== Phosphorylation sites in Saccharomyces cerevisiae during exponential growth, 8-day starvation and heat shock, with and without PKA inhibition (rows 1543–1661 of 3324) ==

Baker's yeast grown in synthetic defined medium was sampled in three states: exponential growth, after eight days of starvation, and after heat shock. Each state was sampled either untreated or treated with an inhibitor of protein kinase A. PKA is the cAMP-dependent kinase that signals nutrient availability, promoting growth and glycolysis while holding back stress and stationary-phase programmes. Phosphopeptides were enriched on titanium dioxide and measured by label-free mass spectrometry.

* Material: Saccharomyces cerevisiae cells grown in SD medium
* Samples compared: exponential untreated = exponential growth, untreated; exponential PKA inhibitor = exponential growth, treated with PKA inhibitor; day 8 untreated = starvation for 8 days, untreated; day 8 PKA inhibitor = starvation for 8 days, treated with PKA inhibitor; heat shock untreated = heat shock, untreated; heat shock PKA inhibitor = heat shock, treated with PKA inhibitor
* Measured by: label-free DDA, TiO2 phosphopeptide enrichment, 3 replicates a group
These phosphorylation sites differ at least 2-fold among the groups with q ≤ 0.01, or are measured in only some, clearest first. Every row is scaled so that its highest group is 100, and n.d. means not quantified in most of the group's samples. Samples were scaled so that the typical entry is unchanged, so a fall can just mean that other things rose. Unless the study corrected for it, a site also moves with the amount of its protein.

YLR257W T44 [Q06146]: exponential untreated = 49, exponential PKA inhibitor = 63, day 8 untreated = n.d., day 8 PKA inhibitor = 100, heat shock untreated = 29, heat shock PKA inhibitor = 22; SAM2 S265 [P19358]: exponential untreated = n.d., exponential PKA inhibitor = n.d., day 8 untreated = 100, day 8 PKA inhibitor = 17, heat shock untreated = n.d., heat shock PKA inhibitor = n.d.; YHR131C S356 [P38835]: exponential untreated = 74, exponential PKA inhibitor = 83, day 8 untreated = 100, day 8 PKA inhibitor = 16, heat shock untreated = 28, heat shock PKA inhibitor = 29; FAR11 S109 [P53917]: exponential untreated = 17, exponential PKA inhibitor = 22, day 8 untreated = n.d., day 8 PKA inhibitor = n.d., heat shock untreated = 100, heat shock PKA inhibitor = 34; MYO2 S1072 [P19524]: exponential untreated = n.d., exponential PKA inhibitor = 18, day 8 untreated = 21, day 8 PKA inhibitor = n.d., heat shock untreated = 100, heat shock PKA inhibitor = 31; GZF3 S34 [P42944]: exponential untreated = 100, exponential PKA inhibitor = 89, day 8 untreated = n.d., day 8 PKA inhibitor = n.d., heat shock untreated = 46, heat shock PKA inhibitor = 20; EIS1 S27 [Q05050]: exponential untreated = 36, exponential PKA inhibitor = 62, day 8 untreated = 100, day 8 PKA inhibitor = 66, heat shock untreated = n.d., heat shock PKA inhibitor = 15; MET4 S528 [P32389]: exponential untreated = n.d., exponential PKA inhibitor = n.d., day 8 untreated = 100, day 8 PKA inhibitor = 21, heat shock untreated = n.d., heat shock PKA inhibitor = n.d.; NIS1 S302 [P53939]: exponential untreated = 65, exponential PKA inhibitor = 100, day 8 untreated = 46, day 8 PKA inhibitor = 23, heat shock untreated = 79, heat shock PKA inhibitor = 50; PDI1 S362 [P17967]: exponential untreated = 19, exponential PKA inhibitor = 17, day 8 untreated = 100, day 8 PKA inhibitor = 86, heat shock untreated = 21, heat shock PKA inhibitor = 28; MAM3 S527 [Q12296]: exponential untreated = 24, exponential PKA inhibitor = 15, day 8 untreated = 100, day 8 PKA inhibitor = 22, heat shock untreated = 18, heat shock PKA inhibitor = 20; BBC1 S638 [P47068]: exponential untreated = 57, exponential PKA inhibitor = 100, day 8 untreated = n.d., day 8 PKA inhibitor = n.d., heat shock untreated = n.d., heat shock PKA inhibitor = 15; YEF3 S1039 [P16521]: exponential untreated = 24, exponential PKA inhibitor = 37, day 8 untreated = 23, day 8 PKA inhibitor = 25, heat shock untreated = 100, heat shock PKA inhibitor = 75; TTI1 S817 [P36097]: exponential untreated = 39, exponential PKA inhibitor = 12, day 8 untreated = 100, day 8 PKA inhibitor = 58, heat shock untreated = 46, heat shock PKA inhibitor = 27; PAF1 S388 [P38351]: exponential untreated = 29, exponential PKA inhibitor = 24, day 8 untreated = 66, day 8 PKA inhibitor = 14, heat shock untreated = 81, heat shock PKA inhibitor = 100; TGL1 S521 [P34163]: exponential untreated = 65, exponential PKA inhibitor = 14, day 8 untreated = 100, day 8 PKA inhibitor = 54, heat shock untreated = 29, heat shock PKA inhibitor = 20; SBE22 S201 [P38814]: exponential untreated = 88, exponential PKA inhibitor = 100, day 8 untreated = n.d., day 8 PKA inhibitor = 18, heat shock untreated = 73, heat shock PKA inhibitor = 80; CUE5 S348 [Q08412]: exponential untreated = 15, exponential PKA inhibitor = 15, day 8 untreated = 53, day 8 PKA inhibitor = 100, heat shock untreated = 38, heat shock PKA inhibitor = 33; BOI1 S735 [P38041]: exponential untreated = n.d., exponential PKA inhibitor = n.d., day 8 untreated = 100, day 8 PKA inhibitor = 21, heat shock untreated = 12, heat shock PKA inhibitor = 44; YLR413W S652 [Q06689]: exponential untreated = 100, exponential PKA inhibitor = 67, day 8 untreated = n.d., day 8 PKA inhibitor = n.d., heat shock untreated = 53, heat shock PKA inhibitor = 20; PAF1 T422 [P38351]: exponential untreated = n.d., exponential PKA inhibitor = n.d., day 8 untreated = 100, day 8 PKA inhibitor = n.d., heat shock untreated = 10, heat shock PKA inhibitor = n.d.; YPL150W S8 [Q12152]: exponential untreated = 45, exponential PKA inhibitor = 38, day 8 untreated = n.d., day 8 PKA inhibitor = 19, heat shock untreated = 86, heat shock PKA inhibitor = 100; BCY1 S83 [P07278]: exponential untreated = 86, exponential PKA inhibitor = n.d., day 8 untreated = 100, day 8 PKA inhibitor = 87, heat shock untreated = 81, heat shock PKA inhibitor = 17; NET1 T676 [P47035]: exponential untreated = 52, exponential PKA inhibitor = 18, day 8 untreated = 100, day 8 PKA inhibitor = 33, heat shock untreated = 40, heat shock PKA inhibitor = 17; SLM1 S150 [P40485]: exponential untreated = 35, exponential PKA inhibitor = 100, day 8 untreated = 8, day 8 PKA inhibitor = 23, heat shock untreated = 50, heat shock PKA inhibitor = 55.
AIM21 S625 [P40563]: exponential untreated = 16, exponential PKA inhibitor = 11, day 8 untreated = 69, day 8 PKA inhibitor = 100, heat shock untreated = n.d., heat shock PKA inhibitor = 38; NIS1 T299 [P53939]: exponential untreated = 65, exponential PKA inhibitor = 99, day 8 untreated = 65, day 8 PKA inhibitor = 22, heat shock untreated = 100, heat shock PKA inhibitor = 50; TPM1 S65 [P17536]: exponential untreated = n.d., exponential PKA inhibitor = n.d., day 8 untreated = 100, day 8 PKA inhibitor = 37, heat shock untreated = 12, heat shock PKA inhibitor = 17; VIR1 S898 [P53185]: exponential untreated = 90, exponential PKA inhibitor = 100, day 8 untreated = 22, day 8 PKA inhibitor = 36, heat shock untreated = n.d., heat shock PKA inhibitor = n.d.; ROX1 S178 [P25042]: exponential untreated = 100, exponential PKA inhibitor = 52, day 8 untreated = 53, day 8 PKA inhibitor = 20, heat shock untreated = 21, heat shock PKA inhibitor = n.d.; CTI6 S406 [Q08923]: exponential untreated = n.d., exponential PKA inhibitor = n.d., day 8 untreated = 26, day 8 PKA inhibitor = 100, heat shock untreated = n.d., heat shock PKA inhibitor = n.d.; MHP1 T577 [P43638]: exponential untreated = 74, exponential PKA inhibitor = 76, day 8 untreated = 96, day 8 PKA inhibitor = 24, heat shock untreated = 65, heat shock PKA inhibitor = 100; CAN1 S38 [P04817]: exponential untreated = 66, exponential PKA inhibitor = 41, day 8 untreated = 16, day 8 PKA inhibitor = 28, heat shock untreated = 100, heat shock PKA inhibitor = 90; JIP4 S321 [Q03361]: exponential untreated = 12, exponential PKA inhibitor = 20, day 8 untreated = 100, day 8 PKA inhibitor = 53, heat shock untreated = 38, heat shock PKA inhibitor = 18; CPR1 S75 [P14832]: exponential untreated = n.d., exponential PKA inhibitor = n.d., day 8 untreated = 100, day 8 PKA inhibitor = 16, heat shock untreated = n.d., heat shock PKA inhibitor = n.d.; IGD1 S14 [P43598]: exponential untreated = 23, exponential PKA inhibitor = 62, day 8 untreated = n.d., day 8 PKA inhibitor = n.d., heat shock untreated = 20, heat shock PKA inhibitor = 100; TEF1 S394 [P02994]: exponential untreated = 100, exponential PKA inhibitor = 56, day 8 untreated = 28, day 8 PKA inhibitor = 18, heat shock untreated = 83, heat shock PKA inhibitor = 83; FKH2 S833 [P41813]: exponential untreated = 100, exponential PKA inhibitor = 47, day 8 untreated = n.d., day 8 PKA inhibitor = 25, heat shock untreated = 86, heat shock PKA inhibitor = 20; VPS13 T1379 [Q07878]: exponential untreated = n.d., exponential PKA inhibitor = n.d., day 8 untreated = 100, day 8 PKA inhibitor = n.d., heat shock untreated = 14, heat shock PKA inhibitor = n.d.; WHI4 S22 [Q07655]: exponential untreated = 34, exponential PKA inhibitor = 100, day 8 untreated = n.d., day 8 PKA inhibitor = n.d., heat shock untreated = 18, heat shock PKA inhibitor = 20; SPT5 S219 [P27692]: exponential untreated = 22, exponential PKA inhibitor = 19, day 8 untreated = 30, day 8 PKA inhibitor = 66, heat shock untreated = 100, heat shock PKA inhibitor = 63; SAC7 S16 [P17121]: exponential untreated = 12, exponential PKA inhibitor = n.d., day 8 untreated = n.d., day 8 PKA inhibitor = 100, heat shock untreated = 25, heat shock PKA inhibitor = 30; GLN3 S469 [P18494]: exponential untreated = 19, exponential PKA inhibitor = 25, day 8 untreated = 100, day 8 PKA inhibitor = 57, heat shock untreated = 27, heat shock PKA inhibitor = 24; PSK1 S286 [P31374]: exponential untreated = 26, exponential PKA inhibitor = 19, day 8 untreated = 16, day 8 PKA inhibitor = 100, heat shock untreated = 39, heat shock PKA inhibitor = 74; YGR126W S188 [P53274]: exponential untreated = n.d., exponential PKA inhibitor = n.d., day 8 untreated = 21, day 8 PKA inhibitor = 100, heat shock untreated = n.d., heat shock PKA inhibitor = 12; BUD3 S1085 [P25558]: exponential untreated = 76, exponential PKA inhibitor = 49, day 8 untreated = 7, day 8 PKA inhibitor = n.d., heat shock untreated = 100, heat shock PKA inhibitor = 100; GIP2 S137 [P40036]: exponential untreated = 10, exponential PKA inhibitor = 31, day 8 untreated = 22, day 8 PKA inhibitor = 100, heat shock untreated = n.d., heat shock PKA inhibitor = n.d.; SSD1 S155 [P24276]: exponential untreated = 100, exponential PKA inhibitor = 38, day 8 untreated = n.d., day 8 PKA inhibitor = n.d., heat shock untreated = 12, heat shock PKA inhibitor = 14; TFC6 S27 [Q06339]: exponential untreated = 10, exponential PKA inhibitor = 21, day 8 untreated = n.d., day 8 PKA inhibitor = 63, heat shock untreated = 60, heat shock PKA inhibitor = 100; HBT1 T275 [Q07653]: exponential untreated = n.d., exponential PKA inhibitor = n.d., day 8 untreated = 14, day 8 PKA inhibitor = 100, heat shock untreated = n.d., heat shock PKA inhibitor = n.d..
ROD1 S725 [Q02805]: exponential untreated = 96, exponential PKA inhibitor = n.d., day 8 untreated = 31, day 8 PKA inhibitor = 100, heat shock untreated = 57, heat shock PKA inhibitor = 11; VNX1 T33 [P42839]: exponential untreated = n.d., exponential PKA inhibitor = n.d., day 8 untreated = 100, day 8 PKA inhibitor = 37, heat shock untreated = 21, heat shock PKA inhibitor = 30; CHD1 T1302 [P32657]: exponential untreated = 50, exponential PKA inhibitor = 66, day 8 untreated = 100, day 8 PKA inhibitor = n.d., heat shock untreated = n.d., heat shock PKA inhibitor = 16; SEC4 S8 [P07560]: exponential untreated = 96, exponential PKA inhibitor = 100, day 8 untreated = n.d., day 8 PKA inhibitor = n.d., heat shock untreated = 18, heat shock PKA inhibitor = 20; SPO14 S1461 [P36126]: exponential untreated = 100, exponential PKA inhibitor = 92, day 8 untreated = n.d., day 8 PKA inhibitor = n.d., heat shock untreated = 34, heat shock PKA inhibitor = 20; SWI6 S152 [P09959]: exponential untreated = 100, exponential PKA inhibitor = 86, day 8 untreated = n.d., day 8 PKA inhibitor = n.d., heat shock untreated = 44, heat shock PKA inhibitor = 17; ATG21 T213 [Q02887]: exponential untreated = n.d., exponential PKA inhibitor = 19, day 8 untreated = 71, day 8 PKA inhibitor = 100, heat shock untreated = n.d., heat shock PKA inhibitor = n.d.; MRP8 S23 [P35719]: exponential untreated = n.d., exponential PKA inhibitor = n.d., day 8 untreated = 24, day 8 PKA inhibitor = 100, heat shock untreated = n.d., heat shock PKA inhibitor = 15; UME6 S73 and/or S76 [P39001]: exponential untreated = 40, exponential PKA inhibitor = 100, day 8 untreated = n.d., day 8 PKA inhibitor = 14, heat shock untreated = 21, heat shock PKA inhibitor = 31; CYR1 S1646 [P08678]: exponential untreated = 100, exponential PKA inhibitor = n.d., day 8 untreated = n.d., day 8 PKA inhibitor = 32, heat shock untreated = 11, heat shock PKA inhibitor = n.d.; PSA1 S349 [P41940]: exponential untreated = n.d., exponential PKA inhibitor = n.d., day 8 untreated = 100, day 8 PKA inhibitor = 29, heat shock untreated = 15, heat shock PKA inhibitor = 12; MGM101 S40 [P32787]: exponential untreated = 85, exponential PKA inhibitor = 100, day 8 untreated = n.d., day 8 PKA inhibitor = n.d., heat shock untreated = n.d., heat shock PKA inhibitor = 18; VTS1 S319 [Q08831]: exponential untreated = 74, exponential PKA inhibitor = 100, day 8 untreated = 21, day 8 PKA inhibitor = 30, heat shock untreated = 83, heat shock PKA inhibitor = 73; YPK3 S90 [P38070]: exponential untreated = 82, exponential PKA inhibitor = 23, day 8 untreated = n.d., day 8 PKA inhibitor = n.d., heat shock untreated = 78, heat shock PKA inhibitor = 100; MSB1 S816 [P21339]: exponential untreated = 100, exponential PKA inhibitor = 23, day 8 untreated = n.d., day 8 PKA inhibitor = 27, heat shock untreated = 18, heat shock PKA inhibitor = 23; RBS1 T171 [Q05672]: exponential untreated = 25, exponential PKA inhibitor = 44, day 8 untreated = 100, day 8 PKA inhibitor = n.d., heat shock untreated = 88, heat shock PKA inhibitor = 53; BUD4 S167 [P47136]: exponential untreated = 34, exponential PKA inhibitor = 15, day 8 untreated = n.d., day 8 PKA inhibitor = n.d., heat shock untreated = 68, heat shock PKA inhibitor = 100; ASF1 T265 [P32447]: exponential untreated = 12, exponential PKA inhibitor = 9, day 8 untreated = 36, day 8 PKA inhibitor = 96, heat shock untreated = 100, heat shock PKA inhibitor = 48; RPC53 S224 [P25441]: exponential untreated = 68, exponential PKA inhibitor = 85, day 8 untreated = 53, day 8 PKA inhibitor = 20, heat shock untreated = 100, heat shock PKA inhibitor = 74; EDE1 S1011 [P34216]: exponential untreated = 18, exponential PKA inhibitor = 72, day 8 untreated = 20, day 8 PKA inhibitor = 100, heat shock untreated = 50, heat shock PKA inhibitor = 30; UBA2 S284 and/or T288 [P52488]: exponential untreated = n.d., exponential PKA inhibitor = n.d., day 8 untreated = n.d., day 8 PKA inhibitor = n.d., heat shock untreated = 100, heat shock PKA inhibitor = 17; BUD3 S1603 [P25558]: exponential untreated = 29, exponential PKA inhibitor = 16, day 8 untreated = n.d., day 8 PKA inhibitor = n.d., heat shock untreated = 100, heat shock PKA inhibitor = 61; DIP5 S22 [P53388]: exponential untreated = 100, exponential PKA inhibitor = 27, day 8 untreated = n.d., day 8 PKA inhibitor = n.d., heat shock untreated = 53, heat shock PKA inhibitor = 12; CMK1 S429 [P27466]: exponential untreated = 46, exponential PKA inhibitor = 83, day 8 untreated = 21, day 8 PKA inhibitor = 100, heat shock untreated = 19, heat shock PKA inhibitor = 61; NOP16 S176 [P40007]: exponential untreated = 100, exponential PKA inhibitor = 26, day 8 untreated = 19, day 8 PKA inhibitor = n.d., heat shock untreated = 63, heat shock PKA inhibitor = n.d..
MTC5 S759 [Q03897]: exponential untreated = n.d., exponential PKA inhibitor = n.d., day 8 untreated = 84, day 8 PKA inhibitor = 100, heat shock untreated = 10, heat shock PKA inhibitor = 11; YJR056C S221 [P47115]: exponential untreated = 100, exponential PKA inhibitor = 31, day 8 untreated = n.d., day 8 PKA inhibitor = n.d., heat shock untreated = n.d., heat shock PKA inhibitor = 18; STE12 S400 [P13574]: exponential untreated = 100, exponential PKA inhibitor = 81, day 8 untreated = n.d., day 8 PKA inhibitor = n.d., heat shock untreated = 24, heat shock PKA inhibitor = 31; PFK26 T169 [P40433]: exponential untreated = 32, exponential PKA inhibitor = 39, day 8 untreated = 78, day 8 PKA inhibitor = 100, heat shock untreated = 24, heat shock PKA inhibitor = 29; VTC5 S324 [P38966]: exponential untreated = 100, exponential PKA inhibitor = n.d., day 8 untreated = n.d., day 8 PKA inhibitor = 9, heat shock untreated = n.d., heat shock PKA inhibitor = 46; SPA2 S606 [P23201]: exponential untreated = 16, exponential PKA inhibitor = 49, day 8 untreated = n.d., day 8 PKA inhibitor = n.d., heat shock untreated = n.d., heat shock PKA inhibitor = 100; SFB2 S51 [P53953]: exponential untreated = 100, exponential PKA inhibitor = 75, day 8 untreated = 64, day 8 PKA inhibitor = 62, heat shock untreated = 20, heat shock PKA inhibitor = 24; EFT1 S572 [P32324]: exponential untreated = 30, exponential PKA inhibitor = 24, day 8 untreated = 100, day 8 PKA inhibitor = 12, heat shock untreated = 43, heat shock PKA inhibitor = 45; PUF6 S35 [Q04373]: exponential untreated = 37, exponential PKA inhibitor = 100, day 8 untreated = 12, day 8 PKA inhibitor = 16, heat shock untreated = 93, heat shock PKA inhibitor = 74; YEN1 S594 [P40028]: exponential untreated = n.d., exponential PKA inhibitor = 77, day 8 untreated = 13, day 8 PKA inhibitor = n.d., heat shock untreated = 76, heat shock PKA inhibitor = 100; RLM1 S374 [Q12224]: exponential untreated = 100, exponential PKA inhibitor = 83, day 8 untreated = n.d., day 8 PKA inhibitor = 22, heat shock untreated = 46, heat shock PKA inhibitor = 30; USA1 S376 [Q03714]: exponential untreated = 65, exponential PKA inhibitor = 100, day 8 untreated = 57, day 8 PKA inhibitor = 18, heat shock untreated = 74, heat shock PKA inhibitor = 74; BRE5 S340 [P53741]: exponential untreated = 100, exponential PKA inhibitor = 64, day 8 untreated = 19, day 8 PKA inhibitor = 43, heat shock untreated = 84, heat shock PKA inhibitor = 32; SAK1 S692 [P38990]: exponential untreated = n.d., exponential PKA inhibitor = n.d., day 8 untreated = 100, day 8 PKA inhibitor = 18, heat shock untreated = n.d., heat shock PKA inhibitor = n.d.; POM34 T273 [Q12445]: exponential untreated = 15, exponential PKA inhibitor = 22, day 8 untreated = 100, day 8 PKA inhibitor = 33, heat shock untreated = 18, heat shock PKA inhibitor = 13; AVT3 S59 [P36062]: exponential untreated = 43, exponential PKA inhibitor = 38, day 8 untreated = n.d., day 8 PKA inhibitor = 7, heat shock untreated = 100, heat shock PKA inhibitor = 98; SFL1 S599 [P20134]: exponential untreated = 100, exponential PKA inhibitor = 38, day 8 untreated = n.d., day 8 PKA inhibitor = n.d., heat shock untreated = 16, heat shock PKA inhibitor = n.d.; HSP30 S312 [P25619]: exponential untreated = n.d., exponential PKA inhibitor = n.d., day 8 untreated = 19, day 8 PKA inhibitor = 100, heat shock untreated = 55, heat shock PKA inhibitor = 82; IRA2 S566 [P19158]: exponential untreated = n.d., exponential PKA inhibitor = n.d., day 8 untreated = 100, day 8 PKA inhibitor = 17, heat shock untreated = n.d., heat shock PKA inhibitor = n.d.; PTC7 S306 [P38797]: exponential untreated = 100, exponential PKA inhibitor = 49, day 8 untreated = 9, day 8 PKA inhibitor = 22, heat shock untreated = 69, heat shock PKA inhibitor = n.d.; MYO5 S1027 [Q04439]: exponential untreated = 100, exponential PKA inhibitor = 30, day 8 untreated = n.d., day 8 PKA inhibitor = n.d., heat shock untreated = 16, heat shock PKA inhibitor = n.d.; MBF1 S143 [O14467]: exponential untreated = 16, exponential PKA inhibitor = 22, day 8 untreated = 32, day 8 PKA inhibitor = 100, heat shock untreated = 51, heat shock PKA inhibitor = 46; STE20 T555 [Q03497]: exponential untreated = 100, exponential PKA inhibitor = 17, day 8 untreated = 15, day 8 PKA inhibitor = n.d., heat shock untreated = 15, heat shock PKA inhibitor = n.d.; BUD22 T257 [Q04347]: exponential untreated = 78, exponential PKA inhibitor = 54, day 8 untreated = 45, day 8 PKA inhibitor = 17, heat shock untreated = 98, heat shock PKA inhibitor = 100; VHS2 S303 [P40463]: exponential untreated = 84, exponential PKA inhibitor = 100, day 8 untreated = 22, day 8 PKA inhibitor = 18, heat shock untreated = 64, heat shock PKA inhibitor = 56.
YLR257W S69 [Q06146]: exponential untreated = 18, exponential PKA inhibitor = 32, day 8 untreated = 48, day 8 PKA inhibitor = 100, heat shock untreated = 66, heat shock PKA inhibitor = 57; TRI1 S225 [Q05024]: exponential untreated = 57, exponential PKA inhibitor = 100, day 8 untreated = 22, day 8 PKA inhibitor = 25, heat shock untreated = 71, heat shock PKA inhibitor = 61; GIC2 S337 [Q06648]: exponential untreated = 79, exponential PKA inhibitor = 39, day 8 untreated = n.d., day 8 PKA inhibitor = n.d., heat shock untreated = 100, heat shock PKA inhibitor = 21; MAF1 S90 [P41910]: exponential untreated = 100, exponential PKA inhibitor = n.d., day 8 untreated = 34, day 8 PKA inhibitor = 39, heat shock untreated = 32, heat shock PKA inhibitor = 17; HXT7 T556 [P39004]: exponential untreated = 10, exponential PKA inhibitor = 25, day 8 untreated = 23, day 8 PKA inhibitor = 13, heat shock untreated = 39, heat shock PKA inhibitor = 100; LAM4 S401 [P38800]: exponential untreated = 46, exponential PKA inhibitor = 86, day 8 untreated = 22, day 8 PKA inhibitor = 99, heat shock untreated = 68, heat shock PKA inhibitor = 100; NUD1 S417 [P32336]: exponential untreated = 19, exponential PKA inhibitor = 26, day 8 untreated = 100, day 8 PKA inhibitor = n.d., heat shock untreated = 18, heat shock PKA inhibitor = n.d.; EDE1 S249 [P34216]: exponential untreated = 100, exponential PKA inhibitor = 20, day 8 untreated = n.d., day 8 PKA inhibitor = n.d., heat shock untreated = 12, heat shock PKA inhibitor = n.d.; TDA11 S267 [P38854]: exponential untreated = 100, exponential PKA inhibitor = 70, day 8 untreated = n.d., day 8 PKA inhibitor = n.d., heat shock untreated = n.d., heat shock PKA inhibitor = 15; AIM21 T40 [P40563]: exponential untreated = n.d., exponential PKA inhibitor = n.d., day 8 untreated = 100, day 8 PKA inhibitor = 54, heat shock untreated = n.d., heat shock PKA inhibitor = 8; NPA3 S372 [P47122]: exponential untreated = 14, exponential PKA inhibitor = 24, day 8 untreated = 48, day 8 PKA inhibitor = 100, heat shock untreated = 51, heat shock PKA inhibitor = 33; SKI2 T169 [P35207]: exponential untreated = 31, exponential PKA inhibitor = 43, day 8 untreated = 100, day 8 PKA inhibitor = 27, heat shock untreated = n.d., heat shock PKA inhibitor = 56; KEL1 S703 [P38853]: exponential untreated = n.d., exponential PKA inhibitor = n.d., day 8 untreated = n.d., day 8 PKA inhibitor = 100, heat shock untreated = 16, heat shock PKA inhibitor = n.d.; CHS1 S35 [P08004]: exponential untreated = 25, exponential PKA inhibitor = 100, day 8 untreated = 31, day 8 PKA inhibitor = 17, heat shock untreated = 92, heat shock PKA inhibitor = 51; STE20 T203 [Q03497]: exponential untreated = 53, exponential PKA inhibitor = 26, day 8 untreated = 100, day 8 PKA inhibitor = 20, heat shock untreated = 37, heat shock PKA inhibitor = 49; ROX1 S176 [P25042]: exponential untreated = 13, exponential PKA inhibitor = 14, day 8 untreated = 100, day 8 PKA inhibitor = 60, heat shock untreated = n.d., heat shock PKA inhibitor = n.d.; PRE8 S53 [P23639]: exponential untreated = n.d., exponential PKA inhibitor = 14, day 8 untreated = 100, day 8 PKA inhibitor = 94, heat shock untreated = 19, heat shock PKA inhibitor = 18; MAK11 S376 [P20484]: exponential untreated = 57, exponential PKA inhibitor = 66, day 8 untreated = 18, day 8 PKA inhibitor = 34, heat shock untreated = 100, heat shock PKA inhibitor = 96; SKN7 S51 [P38889]: exponential untreated = n.d., exponential PKA inhibitor = n.d., day 8 untreated = n.d., day 8 PKA inhibitor = 100, heat shock untreated = 19, heat shock PKA inhibitor = n.d..